Title: Proteome of Vero E6 monkey kidney cells across plitidepsin doses, with and without SARS-CoV-2 infection [1-268 of 1074]

Vero E6 cells, an African green monkey kidney epithelial line widely used to grow SARS-CoV-2, were infected with the D614G variant at low multiplicity or left uninfected. Both sets were cultured with 0, 0.5, 5 or 50 nM plitidepsin, added at the time of infection, and whole-cell lysates were taken after 48 h. Plitidepsin (Aplidin) is a marine-derived cyclic depsipeptide that targets the host translation elongation factor eEF1A, so it acts on the cell rather than the virus. Proteins were matched against a primate database, so most carry the names of their human orthologues.

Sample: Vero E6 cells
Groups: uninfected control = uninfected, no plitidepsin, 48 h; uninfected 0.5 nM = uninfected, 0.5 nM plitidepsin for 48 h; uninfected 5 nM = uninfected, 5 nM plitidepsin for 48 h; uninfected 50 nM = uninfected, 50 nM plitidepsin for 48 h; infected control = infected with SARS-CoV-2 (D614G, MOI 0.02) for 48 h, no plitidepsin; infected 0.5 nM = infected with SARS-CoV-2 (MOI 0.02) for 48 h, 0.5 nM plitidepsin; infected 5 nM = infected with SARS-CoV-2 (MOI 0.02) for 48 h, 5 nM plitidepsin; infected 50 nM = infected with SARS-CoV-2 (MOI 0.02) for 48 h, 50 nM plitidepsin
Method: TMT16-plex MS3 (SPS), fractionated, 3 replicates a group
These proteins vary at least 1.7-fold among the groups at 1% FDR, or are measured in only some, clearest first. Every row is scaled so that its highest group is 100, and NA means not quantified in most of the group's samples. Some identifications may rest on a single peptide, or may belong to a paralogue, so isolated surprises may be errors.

gene	accession	protein name	organism	uninfected control	uninfected 0.5 nM	uninfected 5 nM	uninfected 50 nM	infected control	infected 0.5 nM	infected 5 nM	infected 50 nM
N	P0DTC9	Nucleoprotein	Severe acute respiratory syndrome coronavirus 2	NA	NA	NA	NA	54	100	46	5
PDCD4	Q5R8S3	Programmed cell death protein 4	Pongo abelii	88	100	66	8	17	20	10	5
EFEMP1	Q7YQD7	EGF-containing fibulin-like extracellular matrix protein 1	Homo sapiens	100	94	60	5	5	6	4	5
VCAN	P13611	Versican core protein	Homo sapiens	100	100	82	6	14	18	10	7
SEMA7A	O75326	Semaphorin-7A	Homo sapiens	13	15	17	28	100	98	73	37
CDH6	P55285	Cadherin-6	Homo sapiens	89	100	64	9	12	12	9	9
SPARC	Q5R767	SPARC	Pongo abelii	99	100	72	11	29	29	18	11
M	P0DTC5	Membrane protein	Severe acute respiratory syndrome coronavirus 2	NA	NA	NA	NA	62	100	42	5
UBE2S	Q16763	Ubiquitin-conjugating enzyme E2 S	Homo sapiens	15	14	15	61	35	37	50	100
INHBA	P08476	Inhibin beta A chain	Homo sapiens	18	15	19	96	72	77	73	100
TXNIP	Q9H3M7	Thioredoxin-interacting protein	Homo sapiens	93	100	65	51	10	10	10	50
COL4A1	P02462	Collagen alpha-1(IV) chain	Homo sapiens	76	100	57	13	24	24	15	13
PAPLN	O95428	Papilin	Homo sapiens	90	100	63	11	14	12	9	11
S	P0DTC2	Spike glycoprotein	Severe acute respiratory syndrome coronavirus 2	NA	NA	NA	NA	57	100	52	8
APP	P53601	Amyloid-beta precursor protein	Homo sapiens	100	94	76	25	36	36	25	18
CTSD	P07339	Cathepsin D	Homo sapiens	94	100	61	19	20	23	17	15
GRN	P28799	Progranulin	Homo sapiens	86	100	65	12	20	20	10	9
FN1	P02751	Fibronectin	Homo sapiens	74	100	90	17	80	77	33	12
COL4A2	P08572	Collagen alpha-2(IV) chain	Homo sapiens	100	94	64	16	35	32	21	14
9b	P0DTD2	ORF9b protein	Severe acute respiratory syndrome coronavirus 2	NA	NA	NA	NA	96	32	100	5
CLU	P10909	Clusterin	Homo sapiens	100	94	53	9	14	13	12	9
UCK2	Q9BZX2	Uridine-cytidine kinase 2	Homo sapiens	22	19	24	74	57	59	97	100
SERPINE1	P05121	Plasminogen activator inhibitor 1	Homo sapiens	16	17	18	24	96	100	75	30
DACH1	Q9UI36	Dachshund homolog 1	Homo sapiens	100	98	62	23	21	23	17	26
LTBP3	Q9NS15	Latent-transforming growth factor beta-binding protein 3	Homo sapiens	83	100	82	20	24	27	19	15
ACE2	Q9BYF1	Angiotensin-converting enzyme 2	Homo sapiens	89	100	94	25	10	11	10	21
BLNK	Q8WV28	B-cell linker protein	Homo sapiens	95	100	63	25	17	15	14	21
CD109	Q6YHK3	CD109 antigen	Homo sapiens	100	93	71	19	55	55	29	15
GEM	Q5R541	GTP-binding protein GEM	Homo sapiens	14	17	16	100	72	63	90	99
DNAAF19	Q8IW40	Dynein axonemal assembly factor 19	Homo sapiens	100	79	84	19	21	22	14	18
SUSD5	O60279	Sushi domain-containing protein 5	Homo sapiens	92	100	82	13	47	53	21	7
rep	P0DTD1	Replicase polyprotein 1ab	Severe acute respiratory syndrome coronavirus 2	NA	NA	NA	NA	100	91	86	22
HTRA1	Q92743	Serine protease HTRA1	Homo sapiens	96	100	60	18	87	100	44	15
RNF128	Q5RF74	E3 ubiquitin-protein ligase RNF128	Homo sapiens	100	95	91	18	44	41	33	15
KIF12	Q96FN5	Kinesin-like protein KIF12	Homo sapiens	100	92	86	16	18	21	15	13
DSG2	Q14126	Desmoglein-2	Homo sapiens	83	100	98	35	44	50	37	18
NEU1	Q99519	Sialidase-1	Homo sapiens	94	87	100	22	25	26	23	16
COQ8B	Q96D53	Atypical kinase COQ8B, mitochondrial	Homo sapiens	94	100	96	17	45	44	46	25
CLTRN	Q9HBJ8	Collectrin	Homo sapiens	100	73	93	25	35	24	11	10
NLGN1	Q8N2Q7	Neuroligin-1	Homo sapiens	100	96	79	17	18	21	15	16
CDC42EP3	Q9UKI2	Cdc42 effector protein 3	Homo sapiens	17	8	15	54	39	36	62	100
IGFBP2	P18065	Insulin-like growth factor-binding protein 2	Homo sapiens	100	61	48	21	47	46	26	8
MMP14	P50281	Matrix metalloproteinase-14	Homo sapiens	100	99	73	20	36	36	23	23
YRDC	Q86U90	Threonylcarbamoyl-AMP synthase	Homo sapiens	21	17	22	64	47	42	68	100
CENPF	P49454	Centromere protein F	Homo sapiens	29	30	31	62	94	100	83	41
EPHA7	Q15375	Ephrin type-A receptor 7	Homo sapiens	79	87	100	29	27	27	25	19
ATF3	P18847	Cyclic AMP-dependent transcription factor ATF-3	Homo sapiens	17	20	17	100	28	23	26	88
ADAMTS9	Q9P2N4	A disintegrin and metalloproteinase with thrombospondin motifs 9	Homo sapiens	85	100	59	12	20	16	10	14
LGMN	Q4R4T8	Legumain	Homo sapiens	100	91	87	28	41	44	29	21
RELN	P78509	Reelin	Homo sapiens	100	100	91	33	42	44	33	22
GPNMB	Q14956	Transmembrane glycoprotein NMB	Homo sapiens	84	100	85	15	27	37	15	13
HSPG2	P98160	Basement membrane-specific heparan sulfate proteoglycan core protein	Homo sapiens	100	98	74	22	71	65	36	18
APLP2	Q06481	Amyloid beta precursor like protein 2	Homo sapiens	96	100	84	39	50	66	31	20
CCN1	A5A6L1	CCN family member 1	Homo sapiens	23	23	23	29	100	75	58	30
FOSL2	P15408	Fos-related antigen 2	Homo sapiens	29	21	33	100	80	85	85	88
RHOB	P62745	Rho-related GTP-binding protein RhoB	Homo sapiens	28	29	34	70	56	60	87	100
PFKFB3	Q5R9C1	6-phosphofructo-2-kinase/fructose-2,6-bisphosphatase 3	Homo sapiens	27	31	30	71	80	72	97	100
KPNA2	P52292	Importin subunit alpha-1	Homo sapiens	19	25	27	41	73	100	58	32
PPT1	P50897	Palmitoyl-protein thioesterase 1	Homo sapiens	95	100	75	22	40	36	27	19
AGRN	O00468	Agrin	Homo sapiens	95	100	82	22	41	38	27	18
COL18A1	P39060	Collagen alpha-1(XVIII) chain	Homo sapiens	83	100	75	21	46	48	31	17
CACHD1	Q5VU97	VWFA and cache domain-containing protein 1	Homo sapiens	97	100	87	35	31	26	27	28
TIMP2	P16035	Metalloproteinase inhibitor 2	Homo sapiens	99	100	98	38	29	33	18	20
F11R	Q9Y624	Junctional adhesion molecule A	Homo sapiens	100	100	68	24	42	41	31	30
KIF11	P52732	Kinesin-like protein KIF11	Homo sapiens	33	32	40	79	96	100	80	58
PTPRS	Q13332	Receptor-type tyrosine-protein phosphatase S	Homo sapiens	95	100	76	32	22	24	20	11
PRCP	Q5RBU7	Lysosomal Pro-X carboxypeptidase	Pongo abelii	95	100	76	24	41	45	36	25
SQSTM1	Q5RBA5	Sequestosome-1	Homo sapiens	15	24	21	49	34	40	100	79
BCAM	P50895	Basal cell adhesion molecule	Homo sapiens	100	97	66	27	41	34	24	31
VWA1	Q6PCB0	von Willebrand factor A domain-containing protein 1	Homo sapiens	100	87	73	23	47	49	28	18
CLDN2	P57739	Claudin-2	Homo sapiens	88	96	100	12	39	42	40	20
IRF9	Q00978	Interferon regulatory factor 9	Homo sapiens	78	100	84	34	35	40	36	20
ADAMTSL4	Q6UY14	ADAMTS-like protein 4	Homo sapiens	97	100	84	18	85	80	50	30
GBA1	Q5R8E3	Lysosomal acid glucosylceramidase	Homo sapiens	100	97	76	39	36	38	30	37
GPC6	Q9Y625	Glypican-6	Homo sapiens	100	84	66	11	38	32	26	12
SLCO4A1	Q96BD0	Solute carrier organic anion transporter family member 4A1	Homo sapiens	17	16	14	30	100	75	42	30
JUP	P14923	Junction plakoglobin	Homo sapiens	100	96	92	28	42	41	33	26
IFRD1	O00458	Interferon-related developmental regulator 1	Homo sapiens	22	21	30	100	51	43	68	59
TENM3	Q9P273	Teneurin-3	Homo sapiens	88	100	83	27	62	56	43	29
GK3/GK	Q14409	Glycerol kinase 3	Homo sapiens	97	100	72	37	35	34	36	40
COL6A2	P12110	Collagen alpha-2(VI) chain	Homo sapiens	100	93	64	24	36	36	28	18
TYK2	P29597	Non-receptor tyrosine-protein kinase TYK2	Homo sapiens	90	100	93	25	44	49	36	29
TINAGL1	Q9GZM7	Tubulointerstitial nephritis antigen-like	Homo sapiens	66	68	53	32	94	100	56	24
METTL9	Q9H1A3	Protein-L-histidine N-pros-methyltransferase	Homo sapiens	100	98	75	28	35	39	34	26
HEXA	Q5RC84	Beta-hexosaminidase subunit alpha	Pongo abelii	95	100	81	35	29	27	28	32
NPC2	P61917	NPC intracellular cholesterol transporter 2	Homo sapiens	100	82	71	24	45	45	23	18
IGFBP3	P17936	Insulin-like growth factor-binding protein 3	Homo sapiens	71	86	100	42	58	59	31	21
STOM	P27105	Stomatin	Homo sapiens	91	100	82	27	36	32	28	27
OAT	P04181	Ornithine aminotransferase, mitochondrial	Homo sapiens	96	100	87	34	69	74	45	30
ENG	P17813	Endoglin	Homo sapiens	59	64	58	33	100	88	58	27
IDS	P22304	Iduronate 2-sulfatase	Homo sapiens	86	100	75	30	22	19	19	21
CDH17	Q12864	Cadherin-17	Homo sapiens	100	87	92	27	78	81	51	29
PPARG	O18924	Peroxisome proliferator-activated receptor gamma	Homo sapiens	27	26	24	58	65	51	73	100
LAMA4	Q16363	Laminin subunit alpha-4	Homo sapiens	95	100	81	30	49	47	31	25
UBE2C	Q4R9D1	Ubiquitin-conjugating enzyme E2 C	Macaca fascicularis	25	29	27	36	96	100	58	24
CST3	O19092	Cystatin-C	Macaca mulatta	100	89	77	38	52	57	41	28
PLIN2	Q99541	Perilipin-2	Homo sapiens	33	27	29	100	66	60	86	98
GPC4	O75487	Glypican-4	Homo sapiens	60	58	74	42	94	100	66	29
PLK1	P53350	Serine/threonine-protein kinase PLK1	Homo sapiens	27	33	35	44	100	88	86	36
VGF	O15240	Neurosecretory protein VGF	Homo sapiens	31	33	42	49	94	100	71	45
ADD1	P35611	Alpha-adducin	Homo sapiens	91	100	81	43	43	43	41	38
RTN4RL2	Q86UN3	Reticulon-4 receptor-like 2	Homo sapiens	83	100	87	21	47	53	44	23
EOMES	O95936	Eomesodermin homolog	Homo sapiens	24	39	21	84	49	42	100	97
CTSA	P10619	Lysosomal protective protein	Homo sapiens	100	96	85	31	36	35	30	30
TNFAIP3	P21580	Tumor necrosis factor alpha-induced protein 3	Homo sapiens	18	19	21	100	44	41	61	84
LDLR	P01130	Low-density lipoprotein receptor	Homo sapiens	58	65	76	19	81	100	71	37
FOLR1	P15328	Folate receptor alpha	Homo sapiens	100	68	55	25	42	39	17	22
AFAP1L1	Q8TED9	Actin filament-associated protein 1-like 1	Homo sapiens	25	35	26	51	96	100	81	52
B4GALNT2	Q8NHY0	Beta-1,4 N-acetylgalactosaminyltransferase 2	Homo sapiens	85	100	74	24	46	49	34	31
ZFAND6	Q5R7S6	AN1-type zinc finger protein 6	Homo sapiens	81	93	100	30	71	78	54	16
VAV3	Q9UKW4	Guanine nucleotide exchange factor VAV3	Homo sapiens	100	86	80	25	32	30	43	31
TCEA2	Q15560	Transcription elongation factor A protein 2	Homo sapiens	100	97	77	38	41	34	24	30
GOLM1	Q8NBJ4	Golgi membrane protein 1	Homo sapiens	76	85	83	34	83	100	61	26
FGFR3	P22607	Fibroblast growth factor receptor 3	Homo sapiens	85	100	93	16	16	15	11	13
SELENBP1	Q5RF48	Methanethiol oxidase	Pongo abelii	100	98	74	42	35	26	41	45
ROBO2	Q9HCK4	Roundabout homolog 2	Homo sapiens	84	100	86	63	35	32	47	43
FAM3C	Q92520	Protein FAM3C	Homo sapiens	93	100	87	32	48	46	39	32
COL7A1	Q02388	Collagen alpha-1(VII) chain	Homo sapiens	100	76	51	25	54	50	35	29
CDC45	O75419	Cell division control protein 45 homolog	Homo sapiens	30	36	36	51	90	100	68	47
REXO4	Q9GZR2	RNA exonuclease 4	Homo sapiens	36	39	45	84	52	56	69	100
SLC5A3	P53794	Sodium/myo-inositol cotransporter	Homo sapiens	28	17	39	45	92	100	96	58
ANKH	Q9HCJ1	Mineralization regulator ANKH	Homo sapiens	35	31	37	53	96	100	92	62
KIF22	Q14807	Kinesin-like protein KIF22	Homo sapiens	36	38	35	88	100	89	88	56
CENPE	Q02224	Centromere-associated protein E	Homo sapiens	34	32	38	60	95	100	79	46
ANLN	Q9NQW6	Anillin	Homo sapiens	32	32	36	94	100	94	86	59
UHRF1	Q96T88	E3 ubiquitin-protein ligase UHRF1	Homo sapiens	38	42	45	44	90	100	65	28
BUB1B	O60566	Mitotic checkpoint serine/threonine-protein kinase BUB1 beta	Homo sapiens	36	39	44	84	100	100	88	65
SEMA3B	Q13214	Semaphorin-3B	Homo sapiens	97	100	90	29	48	52	31	24
IVNS1ABP	Q9Y6Y0	Influenza virus NS1A-binding protein	Homo sapiens	37	40	45	55	92	89	100	43
BUB1	O43683	Mitotic checkpoint serine/threonine-protein kinase BUB1	Homo sapiens	25	29	32	74	100	88	97	55
WLS	Q5T9L3	Protein wntless homolog	Homo sapiens	81	100	81	28	61	44	44	27
NEO1	Q92859	Neogenin	Homo sapiens	90	80	100	39	39	38	31	29
MITF	O75030	Microphthalmia-associated transcription factor	Homo sapiens	32	32	32	95	80	90	100	100
OTUB2	Q96DC9	Ubiquitin thioesterase OTUB2	Homo sapiens	28	26	32	67	75	80	100	91
ANKRD50	Q9ULJ7	Ankyrin repeat domain-containing protein 50	Homo sapiens	35	39	44	59	73	68	100	57
CRIM1	Q9NZV1	Cysteine-rich motor neuron 1 protein	Homo sapiens	53	52	60	43	94	100	54	26
TWSG1	Q5RAW4	Twisted gastrulation protein homolog 1	Homo sapiens	100	89	74	27	56	50	35	26
LAMC1	P11047	Laminin subunit gamma-1	Homo sapiens	100	98	78	32	66	63	46	31
CTSH	P09668	Pro-cathepsin H	Homo sapiens	100	89	63	33	37	31	33	33
CLIC6	Q96NY7	Chloride intracellular channel protein 6	Homo sapiens	35	34	47	100	36	38	43	74
USH1C	Q9Y6N9	Harmonin	Homo sapiens	92	100	88	36	69	67	71	40
MAFK	O60675	Transcription factor MafK	Homo sapiens	28	31	29	98	64	60	62	100
EXT2	Q93063	Exostosin-2	Homo sapiens	85	100	86	38	49	49	43	35
PTK7	Q13308	Inactive tyrosine-protein kinase 7	Homo sapiens	94	100	96	40	47	48	36	38
HEXB	P07686	Beta-hexosaminidase subunit beta	Homo sapiens	100	92	82	37	36	40	38	40
STAT2	P52630	Signal transducer and activator of transcription 2	Homo sapiens	97	98	100	40	55	61	41	35
DPP7	Q9UHL4	Dipeptidyl peptidase 2	Homo sapiens	100	97	77	42	40	37	39	45
FSTL1	Q5R9Y1	Follistatin-related protein 1	Homo sapiens	53	54	36	21	99	100	42	25
SCPEP1	Q9HB40	Retinoid-inducible serine carboxypeptidase	Homo sapiens	100	89	66	26	34	37	31	31
ARSB	P15848	Arylsulfatase B	Homo sapiens	100	91	80	38	42	39	40	40
FADS1	O60427	Acyl-CoA (8-3)-desaturase	Homo sapiens	75	91	100	31	56	63	48	38
SPRY2	Q866R9	Protein sprouty homolog 2	Chlorocebus sabaeus	19	17	18	56	63	63	91	100
NR2F2	P24468	COUP transcription factor 2	Homo sapiens	100	99	85	33	33	40	34	36
DIAPH3	Q9NSV4	Protein diaphanous homolog 3	Homo sapiens	39	44	46	80	96	100	82	65
STAMBPL1	Q96FJ0	AMSH-like protease	Homo sapiens	46	35	55	74	76	79	100	73
RACGAP1	Q9H0H5	Rac GTPase-activating protein 1	Homo sapiens	44	41	44	57	97	100	80	39
CCNDBP1	Q5RFN4	Cyclin-D1-binding protein 1	Homo sapiens	91	74	100	33	53	52	50	31
SDHAF4	Q5VUM1	Succinate dehydrogenase assembly factor 4, mitochondrial	Homo sapiens	100	76	67	23	46	36	34	22
MAP1A	P78559	Microtubule-associated protein 1A	Homo sapiens	88	100	61	37	34	33	30	31
PTPRF	P10586	Receptor-type tyrosine-protein phosphatase F	Homo sapiens	98	98	100	55	53	52	40	39
RBM47	A0AV96	RNA-binding protein 47	Homo sapiens	94	100	81	52	45	45	37	50
MGLL	Q99685	Monoglyceride lipase	Homo sapiens	41	43	46	70	86	100	90	72
SLC38A1	Q9H2H9	Sodium-coupled neutral amino acid symporter 1	Homo sapiens	30	29	39	69	87	100	65	54
MOXD1	Q6UVY6	DBH-like monooxygenase protein 1	Homo sapiens	77	100	51	16	48	59	40	15
ITM2B	Q60HC1	Integral membrane protein 2B	Homo sapiens	100	95	76	21	39	43	42	27
ALCAM	Q13740	CD166 antigen	Homo sapiens	100	93	78	51	45	45	37	44
CIT	O14578	Citron Rho-interacting kinase	Homo sapiens	54	58	49	48	98	100	55	35
IFT22	Q4R4K5	Intraflagellar transport protein 22 homolog	Homo sapiens	91	100	79	37	51	52	46	38
AMOTL2	Q9Y2J4	Angiomotin-like protein 2	Homo sapiens	39	40	45	73	65	58	81	100
CELSR2	Q9HCU4	Cadherin EGF LAG seven-pass G-type receptor 2	Homo sapiens	94	100	88	14	31	32	22	15
RGL1	Q9NZL6	Ral guanine nucleotide dissociation stimulator-like 1	Homo sapiens	100	93	94	39	42	46	45	35
PLBD2	Q8NHP8	Putative phospholipase B-like 2	Homo sapiens	100	96	56	30	25	23	22	24
CDHR2	Q9BYE9	Cadherin-related family member 2	Homo sapiens	83	75	100	31	58	63	47	21
CLDN4	O14493	Claudin-4	Chlorocebus sabaeus	22	18	16	57	100	81	93	65
GNS	P15586	N-acetylglucosamine-6-sulfatase	Homo sapiens	100	83	70	32	51	46	29	24
STAT3	P40763	Signal transducer and activator of transcription 3	Homo sapiens	91	100	83	44	64	61	48	36
DTL	Q9NZJ0	Denticleless protein homolog	Homo sapiens	25	36	36	83	99	100	66	54
OS9	Q13438	Protein OS-9	Homo sapiens	92	100	99	44	55	60	39	37
ARNT	P27540	Aryl hydrocarbon receptor nuclear translocator	Homo sapiens	89	100	92	45	60	65	55	31
ZNF385B	Q569K4	Zinc finger protein 385B	Homo sapiens	96	100	66	59	31	23	28	42
ACSM5	Q6NUN0	Acyl-coenzyme A synthetase ACSM5, mitochondrial	Homo sapiens	100	91	66	53	26	27	30	53
PLK2	Q9NYY3	Serine/threonine-protein kinase PLK2	Homo sapiens	31	45	42	100	81	88	68	96
IQGAP3	Q86VI3	Ras GTPase-activating-like protein IQGAP3	Homo sapiens	75	77	82	40	98	100	68	39
BBX	Q8WY36	HMG box transcription factor BBX	Homo sapiens	100	94	77	53	49	39	38	28
TPP1	Q60HH1	Tripeptidyl-peptidase 1	Macaca fascicularis	91	100	69	32	29	29	27	24
ALDH3B1	P43353	Aldehyde dehydrogenase family 3 member B1	Homo sapiens	88	100	92	37	44	43	37	31
JUNB	P17275	Transcription factor JunB	Homo sapiens	32	29	39	100	67	73	67	66
SPOCK3	Q5RD69	Testican-3	Pongo abelii	100	93	73	59	49	42	24	34
ACADSB	P45954	Short/branched chain specific acyl-CoA dehydrogenase, mitochondrial	Homo sapiens	100	95	81	40	58	53	50	51
SEMA3C	Q5RE75	Semaphorin-3C	Homo sapiens	43	42	48	67	100	96	75	51
CBLB	Q13191	E3 ubiquitin-protein ligase CBL-B	Homo sapiens	42	38	60	100	41	45	82	94
TRAF4	Q9BUZ4	TNF receptor-associated factor 4	Homo sapiens	36	39	36	59	59	57	88	100
SHCBP1	Q8NEM2	SHC SH2 domain-binding protein 1	Homo sapiens	35	35	40	57	81	100	75	49
ZC3H8	Q8N5P1	Zinc finger CCCH domain-containing protein 8	Homo sapiens	34	32	41	100	53	45	60	80
GPRIN3	Q6ZVF9	G protein-regulated inducer of neurite outgrowth 3	Homo sapiens	100	83	69	21	37	34	41	30
TMCC1	O94876	Transmembrane and coiled-coil domains protein 1	Homo sapiens	34	39	43	65	68	66	100	71
COL12A1	Q99715	Collagen alpha-1(XII) chain	Homo sapiens	93	100	84	52	46	47	40	40
MMUT	Q5RFN2	Methylmalonyl-CoA mutase, mitochondrial	Macaca fascicularis	93	100	95	44	62	64	52	48
ITGB2	P05107	Integrin beta-2	Homo sapiens	91	100	77	36	51	55	38	36
CRABP1	P29762	Cellular retinoic acid-binding protein 1	Homo sapiens	100	98	94	84	40	36	49	81
PLXDC2	Q6UX71	Plexin domain-containing protein 2	Homo sapiens	100	81	94	48	64	64	38	29
DDX5	P17844	Probable ATP-dependent RNA helicase DDX5	Homo sapiens	43	44	49	74	84	84	100	96
USP36	Q9P275	Ubiquitin carboxyl-terminal hydrolase 36	Homo sapiens	38	38	46	100	61	58	72	90
PALM2AKAP2	Q9Y2D5	PALM2-AKAP2 fusion protein	Homo sapiens	42	45	43	91	77	72	94	100
GOLPH3L	Q9H4A5	Golgi phosphoprotein 3-like	Homo sapiens	97	100	74	25	56	62	59	37
FGFR1	P11362	Fibroblast growth factor receptor 1	Homo sapiens	79	70	100	45	41	44	36	33
TCTN2	Q96GX1	Tectonic-2	Homo sapiens	78	100	80	39	40	40	34	30
SCEL	O95171	Sciellin	Homo sapiens	28	19	32	100	86	88	68	83
C4B/C4A	P0C0L5	Complement C4-B	Homo sapiens	62	68	34	26	68	100	94	30
UGCG	Q16739	Ceramide glucosyltransferase	Homo sapiens	33	30	41	50	79	73	100	58
LGALS2	P05162	Galectin-2	Homo sapiens	95	100	71	45	40	38	38	51
NOS1AP	O75052	Carboxyl-terminal PDZ ligand of neuronal nitric oxide synthase protein	Homo sapiens	100	94	86	43	44	45	43	51
NT5DC2	Q9H857	5'-nucleotidase domain-containing protein 2	Homo sapiens	96	100	90	41	57	63	54	48
ALPK2	Q86TB3	Alpha-protein kinase 2	Homo sapiens	86	100	99	46	83	81	49	43
ETS1	P14921	Protein C-ets-1	Homo sapiens	32	32	34	100	55	59	62	81
HELLS	Q9NRZ9	Lymphoid-specific helicase	Homo sapiens	47	43	45	74	92	100	69	57
STK3	Q13188	Serine/threonine-protein kinase 3	Homo sapiens	94	100	90	45	85	93	70	43
FMO1	Q01740	Flavin-containing monooxygenase 1	Homo sapiens	93	100	74	56	35	31	39	53
LMCD1	Q9NZU5	LIM and cysteine-rich domains protein 1	Homo sapiens	45	42	48	97	66	66	70	100
WWTR1	Q9GZV5	WW domain-containing transcription regulator protein 1	Homo sapiens	96	100	91	32	47	53	38	32
COQ8A	Q8NI60	Atypical kinase COQ8A, mitochondrial	Homo sapiens	100	98	88	37	57	61	60	50
HS3ST1	O14792	Heparan sulfate glucosamine 3-O-sulfotransferase 1	Homo sapiens	85	100	90	23	84	76	33	28
JPH1	Q9HDC5	Junctophilin-1	Homo sapiens	46	46	47	97	100	87	92	93
IGSF3	O75054	Immunoglobulin superfamily member 3	Homo sapiens	92	100	84	34	50	52	47	36
GAA	P10253	Lysosomal alpha-glucosidase	Homo sapiens	92	100	82	52	43	46	43	49
TMSB4X	P62328	Thymosin beta-4	Homo sapiens	100	74	72	31	33	32	26	44
ASAH1	Q60HH4	Acid ceramidase	Macaca fascicularis	100	76	74	31	42	44	37	37
NCF2	P19878	Neutrophil cytosol factor 2	Homo sapiens	37	51	44	32	100	92	67	35
PREPL	A5LFV8	Prolyl endopeptidase-like	Macaca fascicularis	87	100	68	41	72	89	42	25
RRP36	Q96EU6	Ribosomal RNA processing protein 36 homolog	Homo sapiens	36	30	34	94	46	38	48	100
ST3GAL1	Q11201	CMP-N-acetylneuraminate-beta-galactosamide-alpha-2,3-sialyltransferase 1	Homo sapiens	37	42	44	100	78	66	78	90
L3HYPDH	Q96EM0	Trans-3-hydroxy-L-proline dehydratase	Homo sapiens	41	44	47	60	94	100	86	60
PLA2G15	Q8NCC3	Lysosomal phospholipase A and acyltransferase	Homo sapiens	100	96	78	22	33	35	31	18
RASA3	Q14644	Ras GTPase-activating protein 3	Homo sapiens	43	52	51	90	77	79	97	100
ABAT	P80404	4-aminobutyrate aminotransferase, mitochondrial	Homo sapiens	100	88	66	48	55	56	47	58
RRM1	P23921	Ribonucleoside-diphosphate reductase large subunit	Homo sapiens	90	99	84	43	97	100	72	49
LRP1	Q07954	Prolow-density lipoprotein receptor-related protein 1	Homo sapiens	100	100	99	44	53	50	41	45
SEZ6L2	Q6UXD5	Seizure 6-like protein 2	Homo sapiens	95	100	83	27	34	30	35	26
HSPH1	Q92598	Heat shock protein 105 kDa	Homo sapiens	46	48	50	64	97	100	88	64
NOCT	Q9UK39	Nocturnin	Homo sapiens	40	40	45	68	72	70	100	85
SHC3	Q92529	SHC-transforming protein 3	Homo sapiens	34	28	33	62	76	100	90	62
SURF2	Q15527	Surfeit locus protein 2	Homo sapiens	47	45	58	100	62	63	84	98
EIF4G2	P78344	Eukaryotic translation initiation factor 4 gamma 2	Homo sapiens	52	51	56	100	55	58	63	88
SPINT2	O43291	Kunitz-type protease inhibitor 2	Homo sapiens	76	100	74	31	59	64	53	24
LIX1L	Q8IVB5	LIX1-like protein	Homo sapiens	91	100	84	38	45	52	29	31
B2M	Q6PZD3	Beta-2-microglobulin	Chlorocebus sabaeus	100	92	79	39	66	73	51	43
STARD13	Q9Y3M8	StAR-related lipid transfer protein 13	Homo sapiens	45	50	51	84	100	97	99	82
ITGA1	P56199	Integrin alpha-1	Homo sapiens	100	92	76	47	45	43	39	39
GALM	Q96C23	Galactose mutarotase	Homo sapiens	100	94	66	53	49	45	47	63
SLC39A6	Q13433	Zinc transporter ZIP6	Homo sapiens	85	100	94	57	96	88	75	34
SHROOM3	Q8TF72	Protein Shroom3	Homo sapiens	49	51	56	51	97	100	73	42
CLK4	Q9HAZ1	Dual specificity protein kinase CLK4	Homo sapiens	39	48	40	93	56	53	71	100
DAB2	P98082	Disabled homolog 2	Homo sapiens	100	92	73	50	38	39	40	53
TPX2	Q9ULW0	Targeting protein for Xklp2	Homo sapiens	37	39	30	94	89	100	75	46
RHBDF2	Q6PJF5	Inactive rhomboid protein 2	Homo sapiens	88	100	83	43	88	90	73	32
USP11	P51784	Ubiquitin carboxyl-terminal hydrolase 11	Homo sapiens	100	85	81	43	64	60	53	31
CBX6	O95503	Chromobox protein homolog 6	Homo sapiens	78	59	61	90	45	39	41	100
Ndrg1	Q4R4Q3	Protein NDRG1	Macaca fascicularis	97	100	94	53	46	51	46	52
SOX6	P35712	Transcription factor SOX-6	Homo sapiens	88	84	100	45	46	43	43	39
TSC22D3	Q99576	TSC22 domain family protein 3	Homo sapiens	93	94	100	35	41	44	44	38
HGFAC	Q04756	Hepatocyte growth factor activator serine protease	Homo sapiens	45	36	44	88	88	90	100	63
LRRC15	Q8TF66	Leucine-rich repeat-containing protein 15	Homo sapiens	31	31	35	57	100	94	67	52
GALNS	P34059	N-acetylgalactosamine-6-sulfatase	Homo sapiens	87	100	72	45	41	43	42	45
HMMR	O75330	Hyaluronan mediated motility receptor	Homo sapiens	35	40	42	73	100	100	83	57
CCDC102A	Q96A19	Coiled-coil domain-containing protein 102A	Homo sapiens	98	100	80	43	67	70	75	56
YOD1	Q5VVQ6	Ubiquitin thioesterase OTU1	Homo sapiens	30	30	29	70	52	42	72	100
CD99	P14209	CD99 antigen	Homo sapiens	100	72	58	41	86	52	32	18
HMGN1	P05114	Non-histone chromosomal protein HMG-14	Homo sapiens	100	66	40	79	46	23	26	34

The viral nucleoprotein, membrane and spike proteins were detected only in infected cultures and were much lower at 50 nM plitidepsin. Several secreted and extracellular-matrix proteins (EFEMP1, VCAN, SPARC, COL4A1, clusterin), along with the virus receptor ACE2, are highest in uninfected cells at 0 to 5 nM and lower both after infection and at 50 nM drug, which fits reduced host protein synthesis under either condition. UBE2S, INHBA and GEM rise at 50 nM in both uninfected and infected cells; infected cultures at 48 h also include cells undergoing virus-induced cytopathic effect.